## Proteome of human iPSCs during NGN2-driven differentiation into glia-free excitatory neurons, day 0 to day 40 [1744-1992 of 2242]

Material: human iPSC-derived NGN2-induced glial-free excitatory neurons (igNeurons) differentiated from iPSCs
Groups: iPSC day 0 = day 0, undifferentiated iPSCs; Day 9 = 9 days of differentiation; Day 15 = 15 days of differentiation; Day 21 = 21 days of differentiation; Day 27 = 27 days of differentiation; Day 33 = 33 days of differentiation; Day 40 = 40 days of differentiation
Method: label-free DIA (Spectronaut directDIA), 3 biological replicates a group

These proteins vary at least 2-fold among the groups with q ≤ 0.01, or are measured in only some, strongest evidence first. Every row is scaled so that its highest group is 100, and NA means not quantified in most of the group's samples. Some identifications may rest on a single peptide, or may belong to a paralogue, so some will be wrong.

gene	protein name	iPSC day 0	Day 9	Day 15	Day 21	Day 27	Day 33	Day 40
DNAJB6	DnaJ homolog subfamily B member 6	100	22	33	30	41	23	29
RFC5	Replication factor C subunit 5	100	18	NA	NA	NA	16	NA
USP47	Ubiquitin carboxyl-terminal hydrolase 47	34	76	80	94	100	89	78
SNU13	NHP2-like protein 1	100	71	42	41	36	36	30
AP1B1	AP-1 complex subunit beta-1	37	76	82	89	89	99	100
EPN1	Epsin-1	48	58	68	79	91	92	100
ADGRL2	Adhesion G protein-coupled receptor L2	56	36	55	80	93	100	95
RBM15	RNA-binding protein 15	92	84	46	80	100	27	20
CDKN2D	Cyclin-dependent kinase 4 inhibitor D	NA	42	48	80	90	100	99
HDLBP	Vigilin	100	59	53	50	51	49	45
EIF4B	Eukaryotic translation initiation factor 4B	100	37	45	48	42	46	35
HABP4	Intracellular hyaluronan-binding protein 4	NA	35	43	58	86	98	100
CHAT	Choline O-acetyltransferase	NA	33	61	71	83	91	100
FAAH	Fatty-acid amide hydrolase 1	NA	NA	18	65	73	100	96
TRIM25	E3 ubiquitin/ISG15 ligase TRIM25	100	NA	NA	17	38	48	46
EXOSC9	Exosome complex component RRP45	100	44	52	49	22	NA	NA
PSMG3	Proteasome assembly chaperone 3	100	39	36	36	40	42	38
CLINT1	Clathrin interactor 1	100	51	56	42	50	40	48
PI4K2A	Phosphatidylinositol 4-kinase type 2-alpha	31	66	78	89	96	100	96
LLGL1	Lethal(2) giant larvae protein homolog 1	100	59	58	50	46	53	34
ACO1	Cytoplasmic aconitate hydratase	91	49	61	70	87	90	100
TALDO1	Transaldolase	100	76	53	45	44	44	42
URB2	Unhealthy ribosome biogenesis protein 2 homolog	100	11	12	NA	NA	NA	NA
RPAP1	RNA polymerase II-associated protein 1	100	39	43	45	36	36	46
RAB21	Ras-related protein Rab-21	47	89	80	99	100	89	92
ABRACL	Costars family protein ABRACL	100	71	52	40	38	25	33
NAPB	Beta-soluble NSF attachment protein	NA	43	48	71	71	100	92
NSDHL	Sterol-4-alpha-carboxylate 3-dehydrogenase, decarboxylating	100	52	43	50	49	49	53
CTCF	Transcriptional repressor CTCF	100	11	25	NA	NA	NA	NA
LETM1	Mitochondrial proton/calcium exchanger protein	36	53	58	75	75	97	100
THOC6	THO complex subunit 6	100	36	29	29	35	45	26
LSM4	U6 snRNA-associated Sm-like protein LSm4	100	68	66	42	30	38	52
CKAP4	Cytoskeleton-associated protein 4	29	54	92	100	76	80	80
DIRAS2	GTP-binding protein Di-Ras2	NA	13	100	79	85	88	94
WDR12	Ribosome biogenesis protein WDR12	100	30	38	NA	34	NA	30
ARPC3	Actin-related protein 2/3 complex subunit 3	43	83	80	100	96	99	84
SNRPC	U1 small nuclear ribonucleoprotein C	100	67	49	43	39	50	32
PRPF19	Pre-mRNA-processing factor 19	87	100	93	74	69	50	51
RAB8B	Ras-related protein Rab-8B	35	73	84	92	100	84	97
PARD6B	Partitioning defective 6 homolog beta	100	19	18	21	37	22	17
RPS15A	Small ribosomal subunit protein uS8	100	40	29	25	35	29	37
TP53BP1	TP53-binding protein 1	52	96	100	75	59	49	39
CAPRIN1	Caprin-1	100	74	64	60	38	41	35
TKFC	Triokinase/FMN cyclase	59	100	86	65	48	49	44
UBQLN1	Ubiquilin-1	42	100	79	68	73	70	76
MVD	Diphosphomevalonate decarboxylase	66	43	58	69	82	100	95
THYN1	Thymocyte nuclear protein 1	100	66	56	53	47	43	45
YARS2	Tyrosine--tRNA ligase, mitochondrial	100	39	36	37	45	42	55
ATG9A	Autophagy-related protein 9A	51	35	39	54	65	77	100
PPP1R14C	Protein phosphatase 1 regulatory subunit 14C	NA	31	48	88	86	100	94
SCAMP5	Secretory carrier-associated membrane protein 5	NA	28	61	50	52	64	100
TSPAN6	Tetraspanin-6	100	79	62	60	43	29	28
GFPT1	Glutamine--fructose-6-phosphate aminotransferase [isomerizing] 1	100	32	26	32	34	31	35
NECTIN2	Nectin-2	37	56	61	69	73	71	100
IGF2R	Cation-independent mannose-6-phosphate receptor	98	100	95	80	56	53	45
EFL1	Elongation factor-like GTPase 1	100	38	45	50	53	52	53
MPRIP	Myosin phosphatase Rho-interacting protein	16	100	76	62	43	39	45
ELAVL1	ELAV-like protein 1	99	100	94	75	64	59	46
RNASEH2A	Ribonuclease H2 subunit A	100	16	NA	NA	NA	NA	NA
DOCK7	Dedicator of cytokinesis protein 7	24	100	96	83	71	63	60
WDFY1	WD repeat and FYVE domain-containing protein 1	100	47	58	62	63	64	60
MMUT	Methylmalonyl-CoA mutase, mitochondrial	47	69	48	64	70	87	100
TBL3	Transducin beta-like protein 3	100	30	27	29	15	14	NA
RDH13	Retinol dehydrogenase 13	48	65	70	78	82	97	100
PPM1F	Protein phosphatase 1F	37	64	68	100	86	89	97
CHTOP	Chromatin target of PRMT1 protein	100	100	70	71	56	50	38
COL18A1	Collagen alpha-1(XVIII) chain	100	27	22	19	26	36	40
ERP44	Endoplasmic reticulum resident protein 44	48	100	94	86	83	87	98
BDH2	Dehydrogenase/reductase SDR family member 6	100	39	16	NA	18	NA	NA
PPA2	Inorganic pyrophosphatase 2, mitochondrial	40	59	44	52	65	78	100
MRPL47	Large ribosomal subunit protein uL29m	100	64	35	51	65	64	78
REM2	GTP-binding protein REM 2	100	34	31	34	42	35	40
NDUFA2	NADH dehydrogenase [ubiquinone] 1 alpha subcomplex subunit 2	41	46	36	54	66	92	100
ACOT9	Acyl-coenzyme A thioesterase 9, mitochondrial	29	47	57	63	63	92	100
ARHGEF2	Rho guanine nucleotide exchange factor 2	100	59	46	40	35	18	NA
ZCCHC3	Zinc finger CCHC domain-containing protein 3	100	30	40	37	38	37	37
EDC4	Enhancer of mRNA-decapping protein 4	41	74	100	62	51	35	32
ATP5MK	ATP synthase F(0) complex subunit k, mitochondrial	33	60	40	69	79	87	100
FXR1	RNA-binding protein FXR1	100	47	45	43	48	40	35
SDSL	Serine dehydratase-like	NA	33	27	34	54	62	100
NDUFA8	NADH dehydrogenase [ubiquinone] 1 alpha subcomplex subunit 8	48	56	48	66	83	100	98
CBR1	Carbonyl reductase [NADPH] 1	100	47	40	39	53	56	70
ADH5	Alcohol dehydrogenase class-3	84	100	88	64	59	52	45
ARSA	Arylsulfatase A	39	76	73	68	74	87	100
CTBP1	C-terminal-binding protein 1	38	98	80	89	90	85	100
RAB11B	Ras-related protein Rab-11B	46	88	95	98	100	91	98
RABL6	Rab-like protein 6	71	100	90	76	55	19	41
VBP1	Prefoldin subunit 3	45	100	80	90	84	90	88
PSMG1	Proteasome assembly chaperone 1	100	24	17	NA	17	NA	22
FDPS	Farnesyl pyrophosphate synthase	100	45	40	47	52	69	65
DDX39A	ATP-dependent RNA helicase DDX39A	100	38	30	29	35	47	24
HSP90AB4P	Putative heat shock protein HSP 90-beta 4	100	35	34	28	40	34	35
EFHD2	EF-hand domain-containing protein D2	69	32	43	65	71	96	100
MAGI1	Membrane-associated guanylate kinase, WW and PDZ domain-containing protein 1	78	30	53	77	72	78	100
MRPL44	Large ribosomal subunit protein mL44	100	56	43	45	55	64	69
MYG1	MYG1 exonuclease	100	77	71	65	63	55	44
QRICH1	Transcriptional regulator QRICH1	100	32	38	27	32	35	37
ACTL6A	Actin-like protein 6A	53	45	31	23	43	50	100
CARS1	Cysteine--tRNA ligase, cytoplasmic	49	68	78	87	91	92	100
SRP54	Signal recognition particle subunit SRP54	100	36	42	41	46	39	42
GALNT1	Polypeptide N-acetylgalactosaminyltransferase 1	100	71	54	39	30	35	23
TOMM34	Mitochondrial import receptor subunit TOM34	100	26	NA	17	26	NA	16
NRP1	Neuropilin-1	NA	45	93	100	87	81	71
LANCL2	LanC-like protein 2	17	55	75	75	85	92	100
PCSK1	Neuroendocrine convertase 1	NA	100	47	32	55	52	67
ECH1	Delta(3,5)-Delta(2,4)-dienoyl-CoA isomerase, mitochondrial	40	81	77	75	87	83	100
CUL3	Cullin-3	48	87	100	96	94	94	98
ITGB5	Integrin beta-5	100	NA	22	NA	NA	NA	NA
JPT1	Jupiter microtubule associated homolog 1	29	64	100	97	71	84	57
RTN3	Reticulon-3	41	94	80	91	87	100	91
IRF2BPL	Probable E3 ubiquitin-protein ligase IRF2BPL	100	39	53	41	44	31	49
SEPTIN9	Septin-9	100	79	59	48	50	52	55
ASH2L	Set1/Ash2 histone methyltransferase complex subunit ASH2	100	64	57	53	43	38	43
TNPO1	Transportin-1	100	56	56	57	51	58	50
RNF2	E3 ubiquitin-protein ligase RING2	100	45	55	37	44	NA	15
PKN1	Serine/threonine-protein kinase N1	98	100	92	79	68	62	48
DYNLRB1	Dynein light chain roadblock-type 1	24	61	100	62	61	64	64
UGGT1	UDP-glucose:glycoprotein glucosyltransferase 1	34	100	79	95	74	85	75
SYNJ2BP	Synaptojanin-2-binding protein	41	57	50	57	89	83	100
DNAJA1	DnaJ homolog subfamily A member 1	100	52	54	58	63	52	48
SCG2	Secretogranin-2	NA	93	100	73	58	53	44
ZC3HAV1	Zinc finger CCCH-type antiviral protein 1	100	53	38	50	62	73	81
ZC3H11A	Zinc finger CCCH domain-containing protein 11A	100	23	19	NA	NA	NA	NA
ITPK1	Inositol-tetrakisphosphate 1-kinase	100	47	45	45	46	45	47
EXOC2	Exocyst complex component 2	46	68	95	100	91	83	95
TFCP2	Alpha-globin transcription factor CP2	100	64	82	66	63	53	42
CAPZA2	F-actin-capping protein subunit alpha-2	47	71	80	95	100	90	84
EEF1B2	Elongation factor 1-beta	100	57	47	54	57	58	57
SNX5	Sorting nexin-5	100	18	35	21	15	23	67
TBC1D15	TBC1 domain family member 15	100	37	36	34	38	34	40
AKR1A1	Aldo-keto reductase family 1 member A1	47	100	93	86	90	81	81
HIBADH	3-hydroxyisobutyrate dehydrogenase, mitochondrial	42	64	64	65	75	87	100
MAP2K2	Dual specificity mitogen-activated protein kinase kinase 2	25	61	71	86	76	100	66
NDUFV2	NADH dehydrogenase [ubiquinone] flavoprotein 2, mitochondrial	36	51	79	65	73	94	100
C11orf54	Ester hydrolase C11orf54	59	100	93	67	49	44	46
ADNP	Activity-dependent neuroprotector homeobox protein	95	100	90	74	64	44	35
MACF1	Microtubule-actin cross-linking factor 1, isoforms 1/2/3/4/5	44	100	88	76	75	78	74
GLYR1	Cytokine-like nuclear factor N-PAC	100	46	48	47	27	20	19
SEC61B	Protein transport protein Sec61 subunit beta	100	69	56	57	33	23	17
NUP88	Nuclear pore complex protein Nup88	100	44	36	34	41	34	29
SLC25A13	Electrogenic aspartate/glutamate antiporter SLC25A13, mitochondrial	38	63	62	62	79	83	100
ABCA3	Phospholipid-transporting ATPase ABCA3	NA	42	68	100	86	81	80
MLYCD	Malonyl-CoA decarboxylase, mitochondrial	15	25	37	41	79	100	88
CHGB	Secretogranin-1	NA	100	97	69	44	47	33
DNAJC13	DnaJ homolog subfamily C member 13	46	82	98	93	100	100	98
NUP153	Nuclear pore complex protein Nup153	100	34	29	24	22	35	22
PITRM1	Presequence protease, mitochondrial	42	52	54	72	85	95	100
HSD17B12	Very-long-chain 3-oxoacyl-CoA reductase	26	87	100	63	68	59	65
FHL1	Four and a half LIM domains protein 1	78	100	82	59	41	44	39
GMPPA	Mannose-1-phosphate guanylyltransferase regulatory subunit alpha	100	55	49	44	41	44	43
MRPL1	Large ribosomal subunit protein uL1m	100	66	41	50	58	77	100
NCBP2	Nuclear cap-binding protein subunit 2	100	83	46	41	29	24	NA
DIP2C	Disco-interacting protein 2 homolog C	NA	36	80	97	96	97	100
ACSS2	Acetyl-coenzyme A synthetase, cytoplasmic	76	44	65	71	78	100	93
FAF1	FAS-associated factor 1	49	82	90	85	95	100	100
SUN2	SUN domain-containing protein 2	71	100	94	73	40	19	36
NRXN1	Neurexin-1	NA	44	66	75	85	92	100
PREP	Prolyl endopeptidase	49	100	98	91	89	91	77
SRSF1	Serine/arginine-rich splicing factor 1	89	100	90	79	43	44	37
LUZP1	Leucine zipper protein 1	100	NA	NA	37	39	53	46
TRAPPC6B	Trafficking protein particle complex subunit 6B	23	88	43	56	100	87	93
YLPM1	YLP motif-containing protein 1	89	100	99	75	50	50	42
ANAPC5	Anaphase-promoting complex subunit 5	100	35	43	31	28	29	39
PSMD5	26S proteasome non-ATPase regulatory subunit 5	100	49	44	43	41	44	41
VTA1	Vacuolar protein sorting-associated protein VTA1 homolog	39	48	50	64	76	100	93
SRSF3	Serine/arginine-rich splicing factor 3	88	100	99	82	67	53	44
XPOT	Exportin-T	100	67	55	41	47	47	47
SRSF7	Serine/arginine-rich splicing factor 7	98	100	92	77	64	56	44
QTRT2	Queuine tRNA-ribosyltransferase accessory subunit 2	100	55	48	30	39	41	38
CAMK1D	Calcium/calmodulin-dependent protein kinase type 1D	16	31	74	86	100	99	90
CLSTN3	Calsyntenin-3	NA	39	62	84	92	78	100
HNRNPA1	Heterogeneous nuclear ribonucleoprotein A1	82	100	92	66	53	41	35
CLTCL1	Clathrin heavy chain 2	38	68	66	86	97	85	100
CLNS1A	Methylosome subunit pICln	100	61	53	48	24	37	30
AKAP8L	A-kinase anchor protein 8-like	100	97	85	59	43	44	43
VIRMA	Protein virilizer homolog	76	100	58	43	55	38	25
RCL1	RNA 3'-terminal phosphate cyclase-like protein	100	33	18	NA	NA	NA	NA
PCCB	Propionyl-CoA carboxylase beta chain, mitochondrial	42	68	69	64	80	84	100
NDRG3	Protein NDRG3	47	64	84	86	86	100	95
CDC16	Cell division cycle protein 16 homolog	100	38	35	36	37	41	32
PAF1	RNA polymerase II-associated factor 1 homolog	100	50	19	16	NA	NA	NA
MRI1	Methylthioribose-1-phosphate isomerase	100	40	39	40	49	56	57
ATL1	Atlastin-1	NA	49	57	72	92	95	100
PRKAG1	5'-AMP-activated protein kinase subunit gamma-1	42	69	85	83	100	97	98
NCALD	Neurocalcin-delta	NA	100	74	63	40	57	45
TSC1	Hamartin	44	80	100	98	93	86	77
CAPZA1	F-actin-capping protein subunit alpha-1	45	83	99	100	85	83	78
SORBS1	Sorbin and SH3 domain-containing protein 1	42	48	92	95	88	85	100
RPS28	Small ribosomal subunit protein eS28	100	37	46	44	54	44	31
PPP1R8	Nuclear inhibitor of protein phosphatase 1	78	85	100	72	47	42	40
PLXNB1	Plexin-B1	34	59	80	86	81	100	94
STX16	Syntaxin-16	NA	42	52	65	72	98	100
RTRAF	RNA transcription, translation and transport factor protein	100	73	49	57	49	55	55
KARS1	Lysine--tRNA ligase	100	50	50	51	57	49	52
YBX1	Y-box-binding protein 1	100	47	51	48	39	40	42
SRI	Sorcin	49	100	72	85	77	94	91
PTPRO	Receptor-type tyrosine-protein phosphatase O	NA	33	45	84	88	91	100
ROBO2	Roundabout homolog 2	NA	80	100	80	52	47	37
MINK1	Misshapen-like kinase 1	40	95	100	84	72	69	86
HNRNPA2B1	Heterogeneous nuclear ribonucleoproteins A2/B1	41	95	100	67	54	48	42
TATDN1	Deoxyribonuclease TATDN1	100	34	32	31	27	27	35
TIMM44	Mitochondrial import inner membrane translocase subunit TIM44	100	50	51	50	52	52	64
TPP1	Tripeptidyl-peptidase 1	49	100	74	56	44	46	56
ARPC4	Actin-related protein 2/3 complex subunit 4	42	82	81	89	100	90	92
GCLC	Glutamate--cysteine ligase catalytic subunit	100	46	49	65	34	33	30
DCAKD	Dephospho-CoA kinase domain-containing protein	43	98	75	77	83	87	100
POLDIP2	Polymerase delta-interacting protein 2	100	50	39	52	49	37	40
PSPC1	Paraspeckle component 1	100	85	97	76	69	55	47
ATIC	Bifunctional purine biosynthesis protein ATIC	100	47	50	47	42	42	46
MRPL19	Large ribosomal subunit protein bL19m	100	51	41	49	58	66	80
GRAMD1A	Protein Aster-A	30	32	61	76	100	96	94
HRAS	GTPase HRas	NA	42	62	78	82	100	92
YIPF5	Protein YIPF5	43	92	100	97	79	75	72
PCBP4	Poly(rC)-binding protein 4	NA	100	62	50	44	42	34
ATP5MF	ATP synthase F(0) complex subunit f, mitochondrial	38	62	49	73	67	85	100
KPNA4	Importin subunit alpha-3	100	61	47	52	55	46	48
SON	Protein SON	100	57	47	38	31	21	19
TACC2	Transforming acidic coiled-coil-containing protein 2	49	100	95	99	89	71	64
CRYZ	Quinone oxidoreductase	31	39	44	46	61	74	100
BCKDHB	2-oxoisovalerate dehydrogenase subunit beta, mitochondrial	26	51	86	72	90	100	83
PLEC	Plectin	67	47	66	75	83	92	100
MPHOSPH10	U3 small nucleolar ribonucleoprotein protein MPP10	76	100	75	64	59	NA	46
LTV1	Protein LTV1 homolog	100	NA	NA	NA	NA	26	NA
LUC7L3	Luc7-like protein 3	100	55	47	52	39	44	38
MTX2	Metaxin-2	41	55	47	55	74	79	100
CDIPT	CDP-diacylglycerol--inositol 3-phosphatidyltransferase	41	100	91	82	86	77	85
CRABP2	Cellular retinoic acid-binding protein 2	44	100	72	51	46	38	41
UTP20	Small subunit processome component 20 homolog	100	21	38	NA	NA	NA	NA
NUMA1	Nuclear mitotic apparatus protein 1	100	64	44	32	25	20	20
IGFBP2	Insulin-like growth factor-binding protein 2	90	100	66	44	NA	NA	27
SGPL1	Sphingosine-1-phosphate lyase 1	98	100	78	70	58	47	51
NELFB	Negative elongation factor B	100	59	63	64	32	34	43
ZW10	Centromere/kinetochore protein zw10 homolog	100	47	50	46	49	51	56
SDHB	Succinate dehydrogenase [ubiquinone] iron-sulfur subunit, mitochondrial	51	52	48	51	61	76	100
SRP19	Signal recognition particle 19 kDa protein	100	40	31	34	37	31	34
PRPF40A	Pre-mRNA-processing factor 40 homolog A	100	65	51	40	28	43	42
MVK	Mevalonate kinase	40	52	60	83	97	100	97
MRPL37	Large ribosomal subunit protein mL37	73	41	39	38	63	57	100
AGO1	Protein argonaute-1	80	100	98	72	59	30	31
SLC17A6	Vesicular glutamate transporter 2	NA	43	49	47	60	78	100
TMEM35A	Novel acetylcholine receptor chaperone	NA	37	39	79	80	100	94
MRPS34	Small ribosomal subunit protein mS34	100	52	41	46	51	63	63
MARCKSL1	MARCKS-related protein	37	59	87	100	68	86	81
KYAT3	Kynurenine--oxoglutarate transaminase 3	77	47	46	54	69	83	100
VAMP1	Vesicle-associated membrane protein 1	NA	35	52	59	59	90	100
ATAD3A	ATPase family AAA domain-containing protein 3A	100	57	47	56	66	63	73
MRPL14	Large ribosomal subunit protein uL14m	100	54	48	49	61	69	82
ZFR	Zinc finger RNA-binding protein	100	67	67	53	45	53	30
FADS1	Acyl-CoA (8-3)-desaturase	100	66	25	35	58	36	33